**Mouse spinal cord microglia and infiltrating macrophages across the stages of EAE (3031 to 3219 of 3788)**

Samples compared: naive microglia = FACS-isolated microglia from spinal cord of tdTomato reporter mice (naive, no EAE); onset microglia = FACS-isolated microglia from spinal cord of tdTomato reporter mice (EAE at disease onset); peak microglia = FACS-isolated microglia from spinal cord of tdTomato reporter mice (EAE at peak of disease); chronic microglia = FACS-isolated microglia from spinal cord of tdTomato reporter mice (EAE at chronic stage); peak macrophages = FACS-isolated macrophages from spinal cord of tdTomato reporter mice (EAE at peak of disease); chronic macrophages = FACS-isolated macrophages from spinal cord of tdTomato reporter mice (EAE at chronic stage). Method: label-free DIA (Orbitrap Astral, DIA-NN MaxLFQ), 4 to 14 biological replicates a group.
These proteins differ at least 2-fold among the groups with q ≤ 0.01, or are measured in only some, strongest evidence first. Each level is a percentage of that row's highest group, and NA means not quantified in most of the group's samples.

| Gene name | Protein name | naive microglia | onset microglia | peak microglia | chronic microglia | peak macrophages | chronic macrophages |
| --- | --- | --- | --- | --- | --- | --- | --- |
| Slc46a3 | Lysosomal proton-coupled steroid conjugate and bile acid symporter SLC46A3 | 59 | 65 | 44 | 100 | 32 | 73 |
| Cacnb2 | Voltage-dependent L-type calcium channel subunit beta-2 | 100 | NA | NA | 56 | 28 | NA |
| Thap12 | 52 kDa repressor of the inhibitor of the protein kinase | 92 | 100 | 50 | 68 | 56 | 60 |
| Syt1 | Synaptotagmin-1 | 100 | 73 | 65 | 71 | 27 | 44 |
| Ppm1g | Protein phosphatase 1G | 91 | 100 | 63 | 58 | 50 | 61 |
| Nt5m | 5'(3')-deoxyribonucleotidase, mitochondrial | 60 | 61 | 100 | 100 | 45 | NA |
| Adam9 | Disintegrin and metalloproteinase domain-containing protein 9 | 45 | 52 | 88 | 64 | 100 | 89 |
| Dcun1d2 | DCN1-like protein 2 | 60 | 61 | 76 | 100 | 47 | NA |
| Znf592 | Zinc finger protein 592 | 100 | 99 | 49 | 51 | 67 | 64 |
| H2ax | Histone H2AX | 75 | 100 | 32 | 35 | 34 | 39 |
| Rps27l | Small ribosomal subunit protein eS27-like | 48 | 50 | 86 | 100 | 95 | 50 |
| Scap | Sterol regulatory element-binding protein cleavage-activating protein | 64 | 41 | 66 | 62 | 98 | 100 |
| Glrx5 | Glutaredoxin-related protein 5, mitochondrial | 58 | 64 | 81 | 100 | 81 | 47 |
| Mrpl33 | Large ribosomal subunit protein bL33m | 43 | 37 | 100 | 64 | 65 | NA |
| Acp3 | Prostatic acid phosphatase | 47 | 43 | NA | NA | 100 | 74 |
| Znf740 | Zinc finger protein 740 | 78 | 100 | 49 | 75 | 55 | 49 |
| Ubap2 | Ubiquitin-associated protein 2 | 35 | 67 | 81 | 47 | 100 | 65 |
| B4galt7 | Beta-1,4-galactosyltransferase 7 | 48 | 39 | 100 | 78 | 74 | 67 |
| Pla2g7 | Platelet-activating factor acetylhydrolase | 70 | 57 | 55 | 43 | 100 | 58 |
| Aldoc | Fructose-bisphosphate aldolase C | 60 | 38 | 58 | 49 | 100 | 43 |
| Rbl1 | Retinoblastoma-like protein 1 | 47 | 54 | 100 | 48 | 56 | 55 |
| Actr6 | Actin-related protein 6 | 99 | 100 | 51 | 66 | 46 | 53 |
| Irf9 | Interferon regulatory factor 9 | 49 | 50 | 62 | 66 | 100 | 53 |
| Sall3 | Sal-like protein 3 | 100 | 74 | 49 | 36 | NA | NA |
| Stard4 | StAR-related lipid transfer protein 4 | NA | NA | 43 | 39 | 100 | 68 |
| Lrch3 | DISP complex protein LRCH3 | 58 | 46 | 85 | 79 | 100 | 76 |
| Akr1c13 | Aldo-keto reductase family 1 member C13 | 60 | 47 | 42 | 60 | 100 | 93 |
| Commd3 | COMM domain-containing protein 3 | 73 | 40 | 83 | 100 | 61 | 39 |
| Sf3b2 | Splicing factor 3B subunit 2 | 89 | 100 | 52 | 45 | 52 | 96 |
| Cd2bp2 | CD2 antigen cytoplasmic tail-binding protein 2 | 88 | 100 | 60 | 44 | 48 | 65 |
| Cnpy2 | Protein canopy homolog 2 | 63 | 61 | 100 | 82 | 65 | 48 |
| Mlf2 | Myeloid leukemia factor 2 | 99 | 100 | 71 | 72 | 50 | 51 |
| Psmd10 | 26S proteasome non-ATPase regulatory subunit 10 | 38 | 44 | 56 | 76 | 100 | 47 |
| Gatd1 | Glutamine amidotransferase-like class 1 domain-containing protein 1 | 73 | 60 | 59 | 100 | 60 | 40 |
| Esd | S-formylglutathione hydrolase | 46 | 46 | 50 | 58 | 100 | 66 |
| Abcg2 | Broad substrate specificity ATP-binding cassette transporter ABCG2 | 100 | 95 | 71 | 86 | 26 | 36 |
| Plekhf2 | Pleckstrin homology domain-containing family F member 2 | 51 | 46 | 79 | 77 | 100 | 85 |
| Gpatch2l | G patch domain-containing protein 2-like | 77 | 100 | 78 | 98 | 41 | 64 |
| Tln2 | Talin-2 | 100 | 97 | 77 | 86 | 43 | 46 |
| Bsg | Basigin | 56 | 72 | 79 | 72 | 100 | 41 |
| Ephx2 | Bifunctional epoxide hydrolase 2 | NA | 41 | 53 | 47 | 62 | 100 |
| Sf3a3 | Splicing factor 3A subunit 3 | 85 | 100 | 56 | 63 | 48 | 54 |
| Sfmbt1 | Scm-like with four MBT domains protein 1 | 100 | 97 | 71 | 75 | 45 | NA |
| Rnaseh2a | Ribonuclease H2 subunit A | 50 | 41 | 67 | 57 | 100 | 62 |
| Angel2 | Protein angel homolog 2 | 96 | 100 | 67 | 81 | 49 | 60 |
| Cops7a | COP9 signalosome complex subunit 7a | 80 | 90 | 84 | 100 | 74 | 49 |
| Gpn1 | GPN-loop GTPase 1 | 51 | 45 | 76 | 64 | 79 | 100 |
| Hs1bp3 | HCLS1-binding protein 3 | 54 | 43 | 68 | 100 | 53 | 38 |
| Cd5l | CD5 antigen-like | 100 | 83 | 39 | 40 | NA | NA |
| Tab1 | TGF-beta-activated kinase 1 and MAP3K7-binding protein 1 | 46 | 45 | 69 | 57 | 100 | 72 |
| Tmed8 | Protein TMED8 | 50 | 47 | 100 | 75 | 88 | 77 |
| Retnlg | Resistin-like gamma | NA | NA | NA | NA | 19 | 100 |
| Gmfg | Glia maturation factor gamma | 48 | 38 | 43 | 59 | 100 | 55 |
| Nup54 | Nuclear pore complex protein Nup54 | 100 | 100 | 71 | 96 | 82 | 48 |
| Gga2 | ADP-ribosylation factor-binding protein GGA2 | 32 | 32 | 52 | 60 | 100 | 64 |
| Slc7a7 | Y+L amino acid transporter 1 | 58 | 61 | 69 | 100 | 46 | 51 |
| Mrps23 | Small ribosomal subunit protein mS23 | 50 | 43 | 91 | 80 | 100 | 49 |
| Ppox | Protoporphyrinogen oxidase | 86 | 100 | 77 | 88 | 48 | 79 |
| Etnk1 | Ethanolamine kinase 1 | 80 | 67 | 100 | 78 | 48 | 57 |
| Tpt1 | Translationally-controlled tumor protein | 46 | 41 | 100 | 60 | 94 | 53 |
| Alg10b | Dol-P-Glc:Glc(2)Man(9)GlcNAc(2)-PP-Dol alpha-1,2-glucosyltransferase | 59 | 49 | 46 | 100 | 51 | 45 |
| Dnaja2 | DnaJ homolog subfamily A member 2 | 58 | 47 | 84 | 72 | 100 | 51 |
| Kif11 | Kinesin-like protein KIF11 | NA | NA | 100 | NA | 25 | 47 |
| Oas2 | 2'-5'-oligoadenylate synthase 2 | NA | NA | 100 | 38 | 54 | 28 |
| Cwc27 | Spliceosome-associated protein CWC27 homolog | 88 | 93 | 80 | 100 | 81 | 44 |
| Ggt5 | Glutathione hydrolase 5 proenzyme | 95 | 100 | 39 | 54 | 35 | 57 |
| Ugt1a6 | UDP-glucuronosyltransferase 1A6 | NA | NA | 38 | NA | 100 | NA |
| Fcgr2 | Low affinity immunoglobulin gamma Fc region receptor II | 46 | 59 | 100 | 69 | 98 | 59 |
| Wdr46 | WD repeat-containing protein 46 | 86 | 100 | 56 | 64 | 43 | 73 |
| Synj2 | Synaptojanin-2 | 44 | NA | 58 | 61 | 100 | 77 |
| Evl | Ena/VASP-like protein | 71 | 59 | 100 | 95 | 83 | 49 |
| Cenpb | Major centromere autoantigen B | 100 | 56 | 48 | 44 | 32 | NA |
| Acy1 | Aminoacylase-1 | 100 | 90 | 64 | 67 | 72 | 45 |
| Kdm7a | Lysine-specific demethylase 7A | 73 | 53 | 54 | 44 | 100 | 72 |
| Prkx | cAMP-dependent protein kinase catalytic subunit PRKX | 57 | 45 | 100 | 63 | 68 | 73 |
| Cd163 | Scavenger receptor cysteine-rich type 1 protein M130 | 100 | 51 | 29 | 30 | NA | NA |
| Gale | UDP-glucose 4-epimerase | 45 | 46 | 69 | 66 | 100 | 72 |
| G3bp1 | Ras GTPase-activating protein-binding protein 1 | 48 | 51 | 100 | 58 | 99 | 56 |
| Scrn1 | Secernin-1 | 87 | 100 | 98 | 98 | 42 | 51 |
| Lrmda | Leucine-rich melanocyte differentiation-associated protein | 60 | 47 | 77 | 100 | 55 | 53 |
| Kmt2a | Histone-lysine N-methyltransferase 2A | 81 | 100 | 55 | 61 | 62 | 50 |
| Calcrl | Calcitonin gene-related peptide type 1 receptor | 95 | 100 | 44 | 44 | 66 | 69 |
| Ube2n | Ubiquitin-conjugating enzyme E2 N | 67 | 67 | 85 | 85 | 100 | 49 |
| Birc2 | Baculoviral IAP repeat-containing protein 2 | 43 | 49 | 48 | 60 | 92 | 100 |
| Cxxc5 | CXXC-type zinc finger protein 5 | 94 | 100 | 35 | 49 | NA | NA |
| Arhgef7 | Rho guanine nucleotide exchange factor 7 | 50 | 50 | 94 | 100 | 68 | 58 |
| Mrpl58 | Large ribosomal subunit protein mL62 | 63 | 50 | 92 | 95 | 100 | 54 |
| Dffb | DNA fragmentation factor subunit beta | 94 | 100 | 47 | 72 | 56 | 72 |
| Pbxip1 | Pre-B-cell leukemia transcription factor-interacting protein 1 | 45 | 48 | 63 | 53 | 100 | 57 |
| Sun2 | SUN domain-containing protein 2 | 77 | 100 | 48 | 46 | 46 | 67 |
| Asxl2 | Putative Polycomb group protein ASXL2 | 84 | 100 | 40 | 50 | 49 | 68 |
| Ndufs2 | NADH dehydrogenase [ubiquinone] iron-sulfur protein 2, mitochondrial | 97 | 100 | 93 | 86 | 46 | 82 |
| Smc1b | Structural maintenance of chromosomes protein 1B | 90 | 100 | 45 | 52 | 47 | 54 |
| Tut1 | Speckle targeted PIP5K1A-regulated poly(A) polymerase | 76 | 100 | 47 | 46 | 54 | 67 |
| Golph3 | Golgi phosphoprotein 3 | 47 | 43 | 77 | 61 | 100 | 50 |
| Ube2v1 | Ubiquitin-conjugating enzyme E2 variant 1 | 71 | 94 | 93 | 96 | 100 | 44 |
| Arhgef40 | Rho guanine nucleotide exchange factor 40 | 100 | 92 | 80 | 62 | 38 | 65 |
| Fgl2 | Fibroleukin | NA | NA | 100 | 57 | 43 | 56 |
| Ivd | Isovaleryl-CoA dehydrogenase, mitochondrial | 89 | 85 | 72 | 100 | 49 | 59 |
| Klhl7 | Kelch-like protein 7 | 100 | 91 | 59 | 61 | 41 | 44 |
| Imp3 | U3 small nucleolar ribonucleoprotein protein IMP3 | 79 | 77 | 100 | 82 | 60 | 50 |
| Higd1a | HIG1 domain family member 1A, mitochondrial | 38 | 40 | 55 | 41 | 100 | 50 |
| Idnk | Probable gluconokinase | 41 | 49 | 59 | 82 | 100 | 90 |
| Nucb2 | Nucleobindin-2 | 43 | 49 | 100 | 64 | 81 | 65 |
| Scn1b | Sodium channel regulatory subunit beta-1 | 55 | 100 | 66 | 45 | NA | NA |
| Slc31a1 | High affinity copper uptake protein 1 | 47 | 52 | 100 | 98 | 81 | 66 |
| Vsnl1 | Visinin-like protein 1 | 63 | 57 | 84 | 100 | 48 | NA |
| Ctcf | Transcriptional repressor CTCF | 79 | 100 | 49 | 51 | 50 | 56 |
| Zfp292 | Zinc finger protein 292 | 100 | 89 | 48 | 63 | 70 | 64 |
| Commd9 | COMM domain-containing protein 9 | 85 | 75 | 78 | 100 | 60 | 45 |
| C3 | Complement C3 | 67 | 83 | 64 | 41 | 100 | 99 |
| P10404 | MLV-related proviral Env polyprotein | 48 | 53 | 100 | 63 | 52 | 32 |
| Slc7a6 | Y+L amino acid transporter 2 | 43 | 31 | 99 | 68 | 100 | 73 |
| Dohh | Deoxyhypusine hydroxylase | NA | NA | 52 | 39 | 100 | NA |
| Yeats2 | YEATS domain-containing protein 2 | 92 | 100 | 44 | 47 | 68 | 49 |
| Pdcd2l | Programmed cell death protein 2-like | NA | 29 | 97 | 47 | 100 | NA |
| Mrpl40 | Large ribosomal subunit protein mL40 | 55 | 43 | 100 | 88 | 69 | 56 |
| Ptk2 | Focal adhesion kinase 1 | 70 | 54 | 63 | 51 | 41 | 100 |
| Isg20l2 | Interferon-stimulated 20 kDa exonuclease-like 2 | 89 | 100 | 45 | 58 | 54 | 63 |
| Ddx3x | ATP-dependent RNA helicase DDX3X | 73 | 71 | 65 | 48 | 65 | 100 |
| Ndufa9 | NADH dehydrogenase [ubiquinone] 1 alpha subcomplex subunit 9, mitochondrial | 91 | 100 | 93 | 84 | 45 | 74 |
| Ttc4 | Tetratricopeptide repeat protein 4 | 59 | 46 | 100 | 64 | 70 | 85 |
| Gmfb | Glia maturation factor beta | 85 | 75 | 76 | 100 | 80 | 44 |
| Homer3 | Homer protein homolog 3 | 46 | 40 | 60 | 54 | 100 | 66 |
| Arl11 | ADP-ribosylation factor-like protein 11 | 26 | 31 | 44 | 54 | 100 | 33 |
| Zc3h11a | Zinc finger CCCH domain-containing protein 11A | 84 | 100 | 48 | 55 | 84 | 63 |
| Maf | Transcription factor Maf | 100 | 68 | NA | 44 | NA | 49 |
| Polr3g | DNA-directed RNA polymerase III subunit RPC7 | 57 | 100 | 50 | 58 | 24 | NA |
| Plp1 | Myelin proteolipid protein | 31 | 30 | 59 | 100 | 70 | 44 |
| Rras2 | Ras-related protein R-Ras2 | 97 | 100 | 67 | 78 | 37 | 64 |
| C1galt1 | Glycoprotein-N-acetylgalactosamine 3-beta-galactosyltransferase 1 | 53 | 40 | 62 | 57 | 100 | 80 |
| Gfer | FAD-linked sulfhydryl oxidase ALR | 71 | 57 | 83 | 100 | 65 | 50 |
| Scnm1 | Sodium channel modifier 1 | 71 | 100 | 31 | 52 | 64 | 40 |
| Amdhd2 | N-acetylglucosamine-6-phosphate deacetylase | 37 | 53 | 42 | 100 | 98 | 70 |
| Ckm | Creatine kinase M-type | 100 | 31 | 47 | 49 | 27 | 72 |
| Wdfy1 | WD repeat and FYVE domain-containing protein 1 | NA | 38 | 16 | 89 | 10 | 100 |
| Ptges | Prostaglandin E synthase | NA | NA | 23 | NA | 100 | NA |
| Mfsd8 | Major facilitator superfamily domain-containing protein 8 | 90 | 100 | 87 | 81 | 47 | NA |
| Ankmy2 | Ankyrin repeat and MYND domain-containing protein 2 | 71 | 48 | 98 | 73 | 79 | 100 |
| Kdm4b | Lysine-specific demethylase 4B | 67 | 57 | 42 | 50 | 100 | 57 |
| Nos1ap | Carboxyl-terminal PDZ ligand of neuronal nitric oxide synthase protein | 100 | 72 | 40 | 36 | 53 | 47 |
| Pnpla2 | Patatin-like phospholipase domain-containing protein 2 | 71 | 46 | 69 | 69 | 88 | 100 |
| Casz1 | Zinc finger protein castor homolog 1 | NA | NA | 71 | 35 | 100 | NA |
| Rplp2 | Large ribosomal subunit protein P2 | 54 | 43 | 75 | 51 | 100 | 59 |
| Snrpd1 | Small nuclear ribonucleoprotein Sm D1 | 95 | 100 | 72 | 67 | 46 | 63 |
| Tal1 | T-cell acute lymphocytic leukemia protein 1 homolog | 83 | 100 | 36 | 49 | NA | NA |
| Rab30 | Ras-related protein Rab-30 | NA | NA | NA | NA | 39 | 100 |
| Samd1 | Sterile alpha motif domain-containing protein 1 | 48 | 57 | 41 | 45 | 100 | 61 |
| Cops5 | COP9 signalosome complex subunit 5 | 71 | 73 | 73 | 100 | 84 | 47 |
| Cbx6 | Chromobox protein homolog 6 | 89 | 100 | 31 | 32 | NA | NA |
| Bud13 | BUD13 homolog | 82 | 100 | 48 | 51 | 48 | 69 |
| Romo1 | Reactive oxygen species modulator 1 | 48 | 51 | 65 | 100 | 63 | NA |
| Necap1 | Adaptin ear-binding coat-associated protein 1 | 42 | 53 | 84 | 78 | 100 | 70 |
| Usf1 | Upstream stimulatory factor 1 | 100 | 72 | 42 | 59 | 57 | NA |
| Aggf1 | Angiogenic factor with G patch and FHA domains 1 | 93 | 100 | 48 | 60 | 50 | 56 |
| Ppp6r3 | Serine/threonine-protein phosphatase 6 regulatory subunit 3 | 57 | 48 | 77 | 67 | 100 | 79 |
| Ftl1 | Ferritin light chain 1 | 36 | 38 | 70 | 92 | 100 | 97 |
| Alb | Albumin | 51 | 100 | 98 | 26 | 72 | 54 |
| Gabpb1 | GA-binding protein subunit beta-1 | 86 | 100 | 43 | 69 | 52 | 52 |
| Psma1 | Proteasome subunit alpha type-1 | 65 | 71 | 80 | 59 | 47 | 100 |
| Stub1 | E3 ubiquitin-protein ligase CHIP | 49 | 47 | 100 | 75 | 79 | 75 |
| Gcdh | Glutaryl-CoA dehydrogenase, mitochondrial | 85 | 89 | 94 | 100 | 47 | 72 |
| Znf710 | Zinc finger protein 710 | 83 | 100 | 48 | 47 | 53 | 57 |
| Tubb4b | Tubulin beta-4B chain | 100 | 95 | 58 | 55 | 41 | 60 |
| Maff | Transcription factor MafF | NA | NA | 24 | 25 | 100 | NA |
| Camk2a | Calcium/calmodulin-dependent protein kinase type II subunit alpha | 77 | 100 | 96 | 79 | 39 | NA |
| Ip6k1 | Inositol hexakisphosphate kinase 1 | 54 | 41 | 80 | 72 | 100 | 59 |
| Kdm5b | Lysine-specific demethylase 5B | 88 | 100 | 45 | 57 | 96 | 59 |
| Ufc1 | Ubiquitin-fold modifier-conjugating enzyme 1 | 38 | 40 | 62 | 71 | 100 | 40 |
| Rdh13 | Retinol dehydrogenase 13 | 51 | 49 | 75 | 100 | 84 | 65 |
| Mtrf1l | Peptide chain release factor 1-like, mitochondrial | 56 | 45 | 100 | 98 | 76 | 72 |
| Smad1 | Mothers against decapentaplegic homolog 1 | 100 | 89 | 58 | 46 | 48 | 78 |
| Ears2 | Nondiscriminating glutamyl-tRNA synthetase EARS2, mitochondrial | 97 | 100 | 81 | 85 | 48 | 65 |
| Mefv | Pyrin | NA | NA | 42 | NA | 100 | 62 |
| Atpaf2 | ATP synthase mitochondrial F1 complex assembly factor 2 | 46 | 41 | 100 | 81 | 66 | 54 |
| Nip7 | 60S ribosome subunit biogenesis protein NIP7 homolog | 69 | 77 | 100 | 80 | 61 | 49 |
| Isoc2b | Isochorismatase domain-containing protein 2B | 63 | 79 | 54 | 100 | 48 | 49 |
| Tent5a | Terminal nucleotidyltransferase 5A | 52 | 47 | 66 | 60 | 100 | 72 |
| Tusc1 | Tumor suppressor candidate gene 1 protein homolog | NA | NA | NA | 35 | 100 | NA |
| Ddx11 | ATP-dependent DNA helicase DDX11 | 34 | NA | 100 | 37 | 36 | 37 |
| Tars3 | Threonine--tRNA ligase 2, cytoplasmic | 45 | NA | 52 | 36 | 80 | 100 |
| Epb41l1 | Band 4.1-like protein 1 | 56 | 40 | 51 | 56 | 100 | 83 |
| Ctu1 | Cytoplasmic tRNA 2-thiolation protein 1 | 40 | 47 | 70 | 72 | 100 | 61 |
| Dhdds | Dehydrodolichyl diphosphate synthase complex subunit Dhdds | NA | NA | 91 | 44 | 100 | 64 |
| Dnmt3a | DNA (cytosine-5)-methyltransferase 3A | 59 | 65 | 100 | 73 | 44 | 71 |
| Hgh1 | Protein HGH1 homolog | 46 | 58 | 67 | 54 | 100 | NA |
| Fdx1 | Adrenodoxin, mitochondrial | 35 | NA | 100 | 75 | 73 | NA |
| Cep120 | Centrosomal protein of 120 kDa | 100 | 87 | 44 | 65 | 60 | 67 |
| Rfx5 | DNA-binding protein Rfx5 | 73 | 100 | 46 | 52 | 67 | 79 |